Lysophosphatidylcholines and phosphatidylcholines in plasma of golden Syrian hamsters after SARS-CoV-2 or H1N1 influenza infection

Female golden Syrian hamsters were inoculated intranasally with SARS-CoV-2, with pandemic H1N1 influenza A virus, or mock-treated, and plasma was collected 2, 4, 6 and 14 days later. The hamster develops a self-limiting lung infection with SARS-CoV-2 that peaks in the first week, so it serves as a model of human COVID-19. Lipids were measured by reversed-phase LC-MS in positive ion mode. Lysophosphatidylcholines are made from phosphatidylcholines by phospholipase A2 or LCAT and circulate largely bound to albumin.

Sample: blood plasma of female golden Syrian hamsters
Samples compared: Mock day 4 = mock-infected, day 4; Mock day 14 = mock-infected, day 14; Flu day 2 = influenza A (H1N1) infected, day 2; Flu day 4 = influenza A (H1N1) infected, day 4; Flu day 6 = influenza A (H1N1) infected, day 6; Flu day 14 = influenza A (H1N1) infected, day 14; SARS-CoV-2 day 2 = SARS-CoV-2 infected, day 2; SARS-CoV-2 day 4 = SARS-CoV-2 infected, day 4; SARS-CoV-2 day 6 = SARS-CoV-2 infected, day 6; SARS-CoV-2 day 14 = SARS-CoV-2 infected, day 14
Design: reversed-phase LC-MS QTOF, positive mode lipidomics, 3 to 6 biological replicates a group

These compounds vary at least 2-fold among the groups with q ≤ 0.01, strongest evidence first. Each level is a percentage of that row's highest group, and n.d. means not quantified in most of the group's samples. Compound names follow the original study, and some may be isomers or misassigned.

name,Mock day 4,Mock day 14,Flu day 2,Flu day 4,Flu day 6,Flu day 14,SARS-CoV-2 day 2,SARS-CoV-2 day 4,SARS-CoV-2 day 6,SARS-CoV-2 day 14
LPC 14:0,100,70,79,62,90,87,63,30,50,53
LPC 20:2,95,62,83,56,95,100,93,41,58,65
LPC 18:1,94,67,76,59,100,97,86,46,71,74
LPC 20:3,100,58,99,56,98,99,91,42,68,68
PC 18:2_22:6,71,54,73,46,60,59,100,35,70,58
LPC 16:1,100,56,76,58,91,97,76,44,70,61
PC 38:6,81,69,72,73,100,90,79,41,73,66

Every lipid here is at its lowest in the SARS-CoV-2 day 4 group, at roughly a third to a half of its peak. Levels are higher again by day 6 and day 14.